## NP-40-soluble proteome of proliferating and replicatively senescent human IMR90 lung fibroblasts, with and without added ATP (1 to 211 of 1268)

IMR90 human fetal lung fibroblasts were passaged to replicative senescence, an irreversible growth arrest that follows telomere shortening. Early-passage cells (fewer than 32 population doublings) were compared with senescent cells (more than 60 doublings). After freeze-thaw lysis in a magnesium-containing buffer, the fraction that stayed in the supernatant in 0.8% NP-40 after ultracentrifugation was analysed. A parallel set of preparations was supplemented with ATP, which can act as a hydrotrope and alter protein solubility.

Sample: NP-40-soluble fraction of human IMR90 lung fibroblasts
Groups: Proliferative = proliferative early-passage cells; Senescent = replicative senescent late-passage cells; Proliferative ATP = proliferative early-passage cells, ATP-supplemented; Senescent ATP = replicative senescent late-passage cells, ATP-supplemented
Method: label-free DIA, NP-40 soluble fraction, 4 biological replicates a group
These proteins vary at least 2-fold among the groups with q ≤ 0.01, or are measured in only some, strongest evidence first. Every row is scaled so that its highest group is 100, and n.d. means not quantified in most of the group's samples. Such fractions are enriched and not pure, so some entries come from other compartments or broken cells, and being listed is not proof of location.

RPS19 [P39019]: Proliferative = 5, Senescent = 5, Proliferative ATP = 100, Senescent ATP = 90; H4C1 [P62805]: Proliferative = 4, Senescent = 3, Proliferative ATP = 100, Senescent ATP = 69; RPS20 [P60866]: Proliferative = 9, Senescent = 9, Proliferative ATP = 100, Senescent ATP = 96; RPS21 [P63220]: Proliferative = 10, Senescent = 9, Proliferative ATP = 98, Senescent ATP = 100; RPS25 [P62851]: Proliferative = 8, Senescent = 7, Proliferative ATP = 100, Senescent ATP = 78; RPS28 [P62857]: Proliferative = 9, Senescent = 8, Proliferative ATP = 88, Senescent ATP = 100; MACROH2A1 [O75367]: Proliferative = 5, Senescent = 8, Proliferative ATP = 86, Senescent ATP = 100; H2AX [P16104]: Proliferative = 7, Senescent = 6, Proliferative ATP = 100, Senescent ATP = 65; RACK1 [P63244]: Proliferative = 10, Senescent = 10, Proliferative ATP = 100, Senescent ATP = 78; ACIN1 [E7EQT4]: Proliferative = 15, Senescent = 14, Proliferative ATP = 100, Senescent ATP = 76; RPS7 [P62081]: Proliferative = 15, Senescent = 14, Proliferative ATP = 100, Senescent ATP = 95; RPL5 [P46777]: Proliferative = 10, Senescent = 9, Proliferative ATP = 100, Senescent ATP = 93; CHLSN [Q9BRJ6]: Proliferative = 6, Senescent = 5, Proliferative ATP = 100, Senescent ATP = 51; NCL [H7BY16]: Proliferative = 10, Senescent = 13, Proliferative ATP = 100, Senescent ATP = 81; RPL12 [P30050]: Proliferative = 16, Senescent = 16, Proliferative ATP = 100, Senescent ATP = 98; RPSA [P08865]: Proliferative = 13, Senescent = 12, Proliferative ATP = 98, Senescent ATP = 100; PTGS1 [P23219]: Proliferative = 16, Senescent = 92, Proliferative ATP = 18, Senescent ATP = 100.
SFRP1 [Q8N474]: Proliferative = 11, Senescent = 59, Proliferative ATP = 19, Senescent ATP = 100; SLC7A2 [P52569]: Proliferative = 83, Senescent = 12, Proliferative ATP = 100, Senescent ATP = 15; GPNMB [Q14956]: Proliferative = 20, Senescent = 90, Proliferative ATP = 18, Senescent ATP = 100; ENDOD1 [O94919]: Proliferative = 94, Senescent = 21, Proliferative ATP = 100, Senescent ATP = 24; RPS5 [P46782]: Proliferative = 23, Senescent = 21, Proliferative ATP = 100, Senescent ATP = 92; MRPL22 [Q9NWU5]: Proliferative = 100, Senescent = 68, Proliferative ATP = 13, Senescent ATP = 11; TSR1 [Q2NL82]: Proliferative = 25, Senescent = 18, Proliferative ATP = 100, Senescent ATP = 67; QPRT [Q15274]: Proliferative = 18, Senescent = 93, Proliferative ATP = 17, Senescent ATP = 100; UHRF1 [Q96T88]: Proliferative = 100, Senescent = 32, Proliferative ATP = 43, Senescent ATP = 14; PDE1C [Q14123]: Proliferative = 99, Senescent = 19, Proliferative ATP = 100, Senescent ATP = 20; TOP2A [P11388]: Proliferative = 15, Senescent = 5, Proliferative ATP = 100, Senescent ATP = 44; BCLAF1 [Q9NYF8]: Proliferative = 19, Senescent = 20, Proliferative ATP = 100, Senescent ATP = 73; SRRM1 [Q8IYB3]: Proliferative = 18, Senescent = 17, Proliferative ATP = 100, Senescent ATP = 68; RPLP0 [F8VZS0]: Proliferative = 21, Senescent = 25, Proliferative ATP = 96, Senescent ATP = 100; MYH9 [P35579]: Proliferative = 11, Senescent = 21, Proliferative ATP = 75, Senescent ATP = 100; DNMT1 [P26358]: Proliferative = 100, Senescent = 46, Proliferative ATP = 43, Senescent ATP = 16; AMIGO2 [Q86SJ2]: Proliferative = 63, Senescent = 11, Proliferative ATP = 100, Senescent ATP = 19.
RPLP1 [P05386]: Proliferative = 12, Senescent = 12, Proliferative ATP = 100, Senescent ATP = 59; PCLAF [Q15004]: Proliferative = 56, Senescent = 12, Proliferative ATP = 100, Senescent ATP = 24; CRYAB [P02511]: Proliferative = 100, Senescent = 24, Proliferative ATP = 62, Senescent ATP = 16; LAMA4 [Q16363]: Proliferative = 22, Senescent = 68, Proliferative ATP = 30, Senescent ATP = 100; CALB2 [P22676]: Proliferative = 17, Senescent = 79, Proliferative ATP = 23, Senescent ATP = 100; RPL11 [P62913]: Proliferative = 18, Senescent = 15, Proliferative ATP = 100, Senescent ATP = 86; TK1 [P04183]: Proliferative = 100, Senescent = 26, Proliferative ATP = 77, Senescent ATP = 22; GINS3 [Q9BRX5]: Proliferative = 79, Senescent = 22, Proliferative ATP = 100, Senescent ATP = 30; RPL26 [P61254]: Proliferative = 17, Senescent = 15, Proliferative ATP = 100, Senescent ATP = 89; MFAP1 [P55081]: Proliferative = 16, Senescent = 18, Proliferative ATP = 100, Senescent ATP = 80; MMTAG2 [Q9BU76]: Proliferative = 9, Senescent = n.d., Proliferative ATP = 100, Senescent ATP = 56; PRXL2A [Q9BRX8]: Proliferative = 100, Senescent = 18, Proliferative ATP = 100, Senescent ATP = 17; RPLP2 [P05387]: Proliferative = 20, Senescent = 24, Proliferative ATP = 100, Senescent ATP = 67; S100A6 [P06703]: Proliferative = 13, Senescent = 26, Proliferative ATP = 43, Senescent ATP = 100; MYL6 [P60660]: Proliferative = 21, Senescent = 20, Proliferative ATP = 90, Senescent ATP = 100; RIOX2 [Q8IUF8]: Proliferative = 100, Senescent = 60, Proliferative ATP = 40, Senescent ATP = 25; NOL6 [Q9H6R4]: Proliferative = 21, Senescent = 15, Proliferative ATP = 100, Senescent ATP = 85.
MRPL16 [Q9NX20]: Proliferative = 100, Senescent = 81, Proliferative ATP = 16, Senescent ATP = 16; RPS17 [P08708]: Proliferative = 24, Senescent = 23, Proliferative ATP = 100, Senescent ATP = 89; SF3B5 [Q9BWJ5]: Proliferative = 38, Senescent = 20, Proliferative ATP = 100, Senescent ATP = 46; H2BC12L [P57053]: Proliferative = 23, Senescent = 14, Proliferative ATP = 100, Senescent ATP = 83; CTHRC1 [Q96CG8]: Proliferative = 92, Senescent = 27, Proliferative ATP = 100, Senescent ATP = 32; DCTPP1 [Q9H773]: Proliferative = 45, Senescent = 19, Proliferative ATP = 100, Senescent ATP = 59; PAF1 [Q8N7H5]: Proliferative = 19, Senescent = 20, Proliferative ATP = 100, Senescent ATP = 69; TYMS [P04818]: Proliferative = 100, Senescent = 29, Proliferative ATP = 95, Senescent ATP = 27; ERH [P84090]: Proliferative = 29, Senescent = 23, Proliferative ATP = 100, Senescent ATP = 82; NAA40 [Q86UY6]: Proliferative = 100, Senescent = 81, Proliferative ATP = 21, Senescent ATP = 18; KIF11 [P52732]: Proliferative = 100, Senescent = 33, Proliferative ATP = 80, Senescent ATP = 27; SAP18 [O00422]: Proliferative = 34, Senescent = 25, Proliferative ATP = 100, Senescent ATP = 85; RPL23A [P62750]: Proliferative = 20, Senescent = 22, Proliferative ATP = 94, Senescent ATP = 100; CRMP1 [Q14194]: Proliferative = 92, Senescent = 29, Proliferative ATP = 100, Senescent ATP = 31; MYL9 [P24844]: Proliferative = 17, Senescent = 18, Proliferative ATP = 80, Senescent ATP = 100; UBE2T [Q9NPD8]: Proliferative = 100, Senescent = 30, Proliferative ATP = 97, Senescent ATP = 32; FAU [P62861]: Proliferative = 12, Senescent = 13, Proliferative ATP = 100, Senescent ATP = 92.
FAM98B [Q52LJ0]: Proliferative = 100, Senescent = 91, Proliferative ATP = 30, Senescent ATP = 26; KIF22 [Q14807]: Proliferative = 100, Senescent = 29, Proliferative ATP = 83, Senescent ATP = 20; RPS3 [P23396]: Proliferative = 26, Senescent = 28, Proliferative ATP = 100, Senescent ATP = 86; CDK1 [P06493]: Proliferative = 100, Senescent = 34, Proliferative ATP = 83, Senescent ATP = 30; MRPL45 [Q9BRJ2]: Proliferative = 100, Senescent = 76, Proliferative ATP = 23, Senescent ATP = 20; COL15A1 [P39059]: Proliferative = n.d., Senescent = 75, Proliferative ATP = 22, Senescent ATP = 100; LARP1 [Q6PKG0]: Proliferative = 24, Senescent = 29, Proliferative ATP = 100, Senescent ATP = 89; POLE3 [Q9NRF9]: Proliferative = 44, Senescent = 23, Proliferative ATP = 100, Senescent ATP = 41; NCOA5 [Q9HCD5]: Proliferative = 24, Senescent = 18, Proliferative ATP = 100, Senescent ATP = 83; PRIM2 [P49643]: Proliferative = 100, Senescent = 36, Proliferative ATP = 59, Senescent ATP = 22; LEO1 [Q8WVC0]: Proliferative = 27, Senescent = 22, Proliferative ATP = 100, Senescent ATP = 82; TIMM13 [Q9Y5L4]: Proliferative = 29, Senescent = 27, Proliferative ATP = 100, Senescent ATP = 72; UHRF2 [Q96PU4]: Proliferative = 100, Senescent = 69, Proliferative ATP = 32, Senescent ATP = 20; POLA1 [P09884]: Proliferative = 100, Senescent = 39, Proliferative ATP = 65, Senescent ATP = 23; KRT18 [P05783]: Proliferative = 88, Senescent = 20, Proliferative ATP = 100, Senescent ATP = 21; MCM4 [P33991]: Proliferative = 100, Senescent = 36, Proliferative ATP = 66, Senescent ATP = 23; JPT2 [Q9H910]: Proliferative = 21, Senescent = 15, Proliferative ATP = 100, Senescent ATP = 46.
PRRX2 [Q99811]: Proliferative = 81, Senescent = 24, Proliferative ATP = 100, Senescent ATP = 22; MRFAP1 [Q9Y605]: Proliferative = 22, Senescent = 15, Proliferative ATP = 100, Senescent ATP = 51; DRG2 [P55039]: Proliferative = 86, Senescent = 100, Proliferative ATP = 28, Senescent ATP = 29; PSMC3IP [Q9P2W1]: Proliferative = 88, Senescent = 22, Proliferative ATP = 100, Senescent ATP = 24; SSNA1 [O43805]: Proliferative = 19, Senescent = 13, Proliferative ATP = 100, Senescent ATP = 55; RPL22L1 [Q6P5R6]: Proliferative = 30, Senescent = 26, Proliferative ATP = 100, Senescent ATP = 67; HDHD5 [Q9BXW7]: Proliferative = 100, Senescent = 92, Proliferative ATP = 32, Senescent ATP = 23; PARP1 [P09874]: Proliferative = 100, Senescent = 54, Proliferative ATP = 43, Senescent ATP = 25; NUCKS1 [Q9H1E3]: Proliferative = 21, Senescent = 40, Proliferative ATP = 100, Senescent ATP = 55; MCM5 [P33992]: Proliferative = 100, Senescent = 36, Proliferative ATP = 75, Senescent ATP = 23; ZBED1 [O96006]: Proliferative = 100, Senescent = 42, Proliferative ATP = 44, Senescent ATP = 21; COL13A1 [Q5TAT6]: Proliferative = 52, Senescent = 26, Proliferative ATP = 100, Senescent ATP = 61; NTMT1 [Q9BV86]: Proliferative = 100, Senescent = 68, Proliferative ATP = 38, Senescent ATP = 27; FAM162A [Q96A26]: Proliferative = 29, Senescent = 44, Proliferative ATP = 57, Senescent ATP = 100; PRP4K [Q13523]: Proliferative = 27, Senescent = 29, Proliferative ATP = 100, Senescent ATP = 100; IGFBP5 [P24593]: Proliferative = 30, Senescent = 65, Proliferative ATP = 50, Senescent ATP = 100; MCM6 [Q14566]: Proliferative = 100, Senescent = 35, Proliferative ATP = 72, Senescent ATP = 25.
NUF2 [Q9BZD4]: Proliferative = 100, Senescent = 55, Proliferative ATP = 64, Senescent ATP = 21; CD2BP2 [O95400]: Proliferative = 40, Senescent = 26, Proliferative ATP = 100, Senescent ATP = 70; MCM7 [P33993]: Proliferative = 100, Senescent = 37, Proliferative ATP = 64, Senescent ATP = 22; HPCAL1 [P37235]: Proliferative = 29, Senescent = 43, Proliferative ATP = 59, Senescent ATP = 100; MTDH [Q86UE4]: Proliferative = 28, Senescent = 30, Proliferative ATP = 100, Senescent ATP = 97; PDS5B [Q9NTI5]: Proliferative = 100, Senescent = 70, Proliferative ATP = 43, Senescent ATP = 24; DHRS7 [Q9Y394]: Proliferative = 65, Senescent = 100, Proliferative ATP = 25, Senescent ATP = 39; MYO6 [A0A0A0MRM8]: Proliferative = 62, Senescent = 100, Proliferative ATP = 28, Senescent ATP = 33; CCDC86 [Q9H6F5]: Proliferative = 11, Senescent = 22, Proliferative ATP = 100, Senescent ATP = 63; QNG1 [Q5T6V5]: Proliferative = 100, Senescent = 28, Proliferative ATP = 84, Senescent ATP = 23; RPL35 [P42766]: Proliferative = 25, Senescent = 22, Proliferative ATP = 89, Senescent ATP = 100; CHRAC1 [Q9NRG0]: Proliferative = 56, Senescent = 26, Proliferative ATP = 100, Senescent ATP = 48; TRA2B [P62995]: Proliferative = 24, Senescent = 23, Proliferative ATP = 100, Senescent ATP = 90; MRPS7 [Q9Y2R9]: Proliferative = 100, Senescent = 87, Proliferative ATP = 41, Senescent ATP = 35; POLR2D [O15514]: Proliferative = 40, Senescent = 27, Proliferative ATP = 100, Senescent ATP = 51; RPA3 [P35244]: Proliferative = 51, Senescent = 29, Proliferative ATP = 100, Senescent ATP = 60; RBM15 [Q96T37]: Proliferative = 24, Senescent = 24, Proliferative ATP = 100, Senescent ATP = 76.
OAS3 [Q9Y6K5]: Proliferative = 22, Senescent = 100, Proliferative ATP = 15, Senescent ATP = n.d.; GTPBP10 [A4D1E9]: Proliferative = 100, Senescent = 75, Proliferative ATP = 24, Senescent ATP = 25; KYNU [Q16719]: Proliferative = 25, Senescent = 100, Proliferative ATP = 25, Senescent ATP = 91; SRSF5 [Q13243]: Proliferative = 29, Senescent = 27, Proliferative ATP = 100, Senescent ATP = 78; IWS1 [Q96ST2]: Proliferative = 34, Senescent = 29, Proliferative ATP = 100, Senescent ATP = 67; GINS4 [Q9BRT9]: Proliferative = 83, Senescent = 34, Proliferative ATP = 100, Senescent ATP = 39; DUT [P33316]: Proliferative = 94, Senescent = 31, Proliferative ATP = 100, Senescent ATP = 39; SDAD1 [Q9NVU7]: Proliferative = 100, Senescent = 82, Proliferative ATP = 33, Senescent ATP = 21; CKS2 [P33552]: Proliferative = 63, Senescent = 26, Proliferative ATP = 100, Senescent ATP = 34; MME [P08473]: Proliferative = 32, Senescent = 78, Proliferative ATP = 40, Senescent ATP = 100; GINS2 [Q9Y248]: Proliferative = 99, Senescent = 33, Proliferative ATP = 100, Senescent ATP = 43; DKC1 [O60832]: Proliferative = 45, Senescent = 31, Proliferative ATP = 100, Senescent ATP = 79; MRPS18A [Q9NVS2]: Proliferative = 100, Senescent = 81, Proliferative ATP = 36, Senescent ATP = 28; PFDN6 [O15212]: Proliferative = 32, Senescent = 25, Proliferative ATP = 100, Senescent ATP = 74; MAD2L1 [Q13257]: Proliferative = 100, Senescent = 42, Proliferative ATP = 91, Senescent ATP = 41; RPS15A [P62244]: Proliferative = 32, Senescent = 29, Proliferative ATP = 100, Senescent ATP = 84; TCOF1 [Q13428]: Proliferative = 27, Senescent = 32, Proliferative ATP = 100, Senescent ATP = 53.
EEF1A2 [Q05639]: Proliferative = 34, Senescent = 97, Proliferative ATP = 38, Senescent ATP = 100; SKA3 [Q8IX90]: Proliferative = 85, Senescent = 31, Proliferative ATP = 100, Senescent ATP = 34; PPIG [Q13427]: Proliferative = 30, Senescent = 26, Proliferative ATP = 100, Senescent ATP = 85; MYCBP [Q99417]: Proliferative = 20, Senescent = n.d., Proliferative ATP = 100, Senescent ATP = 61; HAT1 [O14929]: Proliferative = 100, Senescent = 53, Proliferative ATP = 51, Senescent ATP = 27; COX7C [P15954]: Proliferative = 32, Senescent = 34, Proliferative ATP = 100, Senescent ATP = 86; NCAPD2 [Q15021]: Proliferative = 100, Senescent = 51, Proliferative ATP = 70, Senescent ATP = 31; PUS3 [Q9BZE2]: Proliferative = 100, Senescent = 57, Proliferative ATP = 63, Senescent ATP = 4; SELENOM [Q8WWX9]: Proliferative = 30, Senescent = 40, Proliferative ATP = 86, Senescent ATP = 100; MYL6B [P14649]: Proliferative = 41, Senescent = 35, Proliferative ATP = 100, Senescent ATP = 96; CLTB [P09497]: Proliferative = 32, Senescent = 37, Proliferative ATP = 100, Senescent ATP = 100; CCNB1 [P14635]: Proliferative = 100, Senescent = 38, Proliferative ATP = 62, Senescent ATP = 29; TPX2 [Q9ULW0]: Proliferative = 64, Senescent = 29, Proliferative ATP = 100, Senescent ATP = 36; ARL6 [Q9H0F7]: Proliferative = 100, Senescent = 94, Proliferative ATP = 34, Senescent ATP = 28; RRM2 [P31350]: Proliferative = 100, Senescent = 32, Proliferative ATP = 94, Senescent ATP = 34; NPTX1 [Q15818]: Proliferative = 39, Senescent = 86, Proliferative ATP = 46, Senescent ATP = 100; SNRPE [P62304]: Proliferative = 47, Senescent = 30, Proliferative ATP = 100, Senescent ATP = 70.
COL11A1 [P12107]: Proliferative = n.d., Senescent = 47, Proliferative ATP = 30, Senescent ATP = 100; FTL [P02792]: Proliferative = 33, Senescent = 63, Proliferative ATP = 48, Senescent ATP = 100; MRPS5 [P82675]: Proliferative = 100, Senescent = 92, Proliferative ATP = 29, Senescent ATP = 33; RPL24 [P83731]: Proliferative = 93, Senescent = 100, Proliferative ATP = 28, Senescent ATP = 31; SERPINI1 [Q99574]: Proliferative = 38, Senescent = 60, Proliferative ATP = 25, Senescent ATP = 100; EDF1 [O60869]: Proliferative = 42, Senescent = 34, Proliferative ATP = 100, Senescent ATP = 80; THBS2 [P35442]: Proliferative = 87, Senescent = 16, Proliferative ATP = 100, Senescent ATP = 30; MCMBP [Q9BTE3]: Proliferative = 100, Senescent = 56, Proliferative ATP = 72, Senescent ATP = 40; NCAPG [Q9BPX3]: Proliferative = 100, Senescent = 48, Proliferative ATP = 75, Senescent ATP = 32; SRSF10 [O75494]: Proliferative = 45, Senescent = 35, Proliferative ATP = 100, Senescent ATP = 80; CDC42EP5 [Q6NZY7]: Proliferative = 25, Senescent = 32, Proliferative ATP = 100, Senescent ATP = 66; A0A590UK80 (Lethal(3)malignant brain tumor-like protein 1): Proliferative = 45, Senescent = 38, Proliferative ATP = 100, Senescent ATP = 80; ZRANB2 [O95218]: Proliferative = 31, Senescent = 37, Proliferative ATP = 100, Senescent ATP = 77; SNRPD2 [P62316]: Proliferative = 52, Senescent = 30, Proliferative ATP = 100, Senescent ATP = 73; TAF15 [Q92804]: Proliferative = 29, Senescent = 31, Proliferative ATP = 100, Senescent ATP = 84; DPP4 [P27487]: Proliferative = 36, Senescent = 80, Proliferative ATP = 41, Senescent ATP = 100; POLR2F [P61218]: Proliferative = 56, Senescent = 34, Proliferative ATP = 100, Senescent ATP = 72.
PPP1R14A [Q96A00]: Proliferative = 41, Senescent = 31, Proliferative ATP = 100, Senescent ATP = 80; CYFIP2 [Q96F07]: Proliferative = 52, Senescent = 100, Proliferative ATP = 29, Senescent ATP = 40; CENPH [Q9H3R5]: Proliferative = 71, Senescent = 23, Proliferative ATP = 100, Senescent ATP = 29; SERF2 [P84101]: Proliferative = 21, Senescent = 27, Proliferative ATP = 100, Senescent ATP = 44; HYPK [Q9NX55]: Proliferative = 50, Senescent = 36, Proliferative ATP = 100, Senescent ATP = 76; SPC24 [Q8NBT2]: Proliferative = 79, Senescent = 31, Proliferative ATP = 100, Senescent ATP = 46; CCNA2 [P20248]: Proliferative = 85, Senescent = 26, Proliferative ATP = 100, Senescent ATP = 27; MTFMT [Q96DP5]: Proliferative = 36, Senescent = 100, Proliferative ATP = 11, Senescent ATP = 13; NDUFA2 [O43678]: Proliferative = 36, Senescent = 40, Proliferative ATP = 100, Senescent ATP = 92; ARL6IP4 [Q66PJ3]: Proliferative = 43, Senescent = 29, Proliferative ATP = 100, Senescent ATP = 67; KIFC1 [Q9BW19]: Proliferative = 100, Senescent = 52, Proliferative ATP = 63, Senescent ATP = 23; RPS27 [P42677]: Proliferative = 34, Senescent = 29, Proliferative ATP = 100, Senescent ATP = 62; TNFAIP2 [Q03169]: Proliferative = 17, Senescent = 100, Proliferative ATP = 17, Senescent ATP = 58; AURKB [Q96GD4]: Proliferative = 90, Senescent = 34, Proliferative ATP = 100, Senescent ATP = 28; DHFR [P00374]: Proliferative = 100, Senescent = 45, Proliferative ATP = 66, Senescent ATP = 28; MCM3 [P25205]: Proliferative = 100, Senescent = 37, Proliferative ATP = 88, Senescent ATP = 32; NOP2 [P46087]: Proliferative = 13, Senescent = 15, Proliferative ATP = 100, Senescent ATP = 80.
OXR1 [Q8N573]: Proliferative = 39, Senescent = 89, Proliferative ATP = 45, Senescent ATP = 100; DDX1 [Q92499]: Proliferative = 100, Senescent = 98, Proliferative ATP = 39, Senescent ATP = 34; H1-3 [P16402]: Proliferative = 15, Senescent = 21, Proliferative ATP = 100, Senescent ATP = 36; SAFB [Q15424]: Proliferative = 22, Senescent = 31, Proliferative ATP = 100, Senescent ATP = 87; HDGFL2 [Q7Z4V5]: Proliferative = 34, Senescent = 44, Proliferative ATP = 100, Senescent ATP = 87; CDKN2AIPNL [Q96HQ2]: Proliferative = 41, Senescent = 24, Proliferative ATP = 100, Senescent ATP = 51; APOBEC3C [Q9NRW3]: Proliferative = 27, Senescent = 40, Proliferative ATP = 74, Senescent ATP = 100; PSRC1 [Q6PGN9]: Proliferative = 61, Senescent = 30, Proliferative ATP = 100, Senescent ATP = 43; CENPF [P49454]: Proliferative = 64, Senescent = 32, Proliferative ATP = 100, Senescent ATP = 44; MRPS24 [Q96EL2]: Proliferative = 100, Senescent = 91, Proliferative ATP = 37, Senescent ATP = 30; H1-1 [Q02539]: Proliferative = 37, Senescent = 22, Proliferative ATP = 100, Senescent ATP = 57; MRPS9 [P82933]: Proliferative = 100, Senescent = 83, Proliferative ATP = 39, Senescent ATP = 34; CES2 [O00748]: Proliferative = 37, Senescent = 87, Proliferative ATP = 44, Senescent ATP = 100; CHSY1 [Q86X52]: Proliferative = 41, Senescent = 28, Proliferative ATP = 100, Senescent ATP = 74; PBK [Q96KB5]: Proliferative = 98, Senescent = 40, Proliferative ATP = 100, Senescent ATP = 41; NCS1 [P62166]: Proliferative = 46, Senescent = 32, Proliferative ATP = 100, Senescent ATP = 71; KPNA2 [P52292]: Proliferative = 100, Senescent = 51, Proliferative ATP = 88, Senescent ATP = 40.
MRPL47 [Q9HD33]: Proliferative = 100, Senescent = 84, Proliferative ATP = 44, Senescent ATP = 30; RPL31 [P62899]: Proliferative = 26, Senescent = 22, Proliferative ATP = 100, Senescent ATP = 90; PPP1R9B [Q96SB3]: Proliferative = 30, Senescent = 56, Proliferative ATP = 89, Senescent ATP = 100; SIRT5 [Q9NXA8]: Proliferative = 86, Senescent = 100, Proliferative ATP = 31, Senescent ATP = 39; COX7A2 [P14406]: Proliferative = 38, Senescent = 34, Proliferative ATP = 100, Senescent ATP = 88; MMP1 [P03956]: Proliferative = 87, Senescent = 34, Proliferative ATP = 100, Senescent ATP = 32; SRSF4 [Q08170]: Proliferative = 43, Senescent = 38, Proliferative ATP = 100, Senescent ATP = 68.

With ATP, several small- and large-subunit ribosomal proteins, nucleolin and histones (H4, H2AX, macroH2A.1) are far more abundant in the soluble fraction. In both buffer conditions, SFRP1, PTGS1, GPNMB and QPRT are higher in senescent cells. The replication-linked proteins UHRF1 and TOP2A are higher in proliferating cells. All samples come from the single IMR90 cell line (one donor), and the four replicates per group are parallel cultures split from frozen stock, not independent individuals.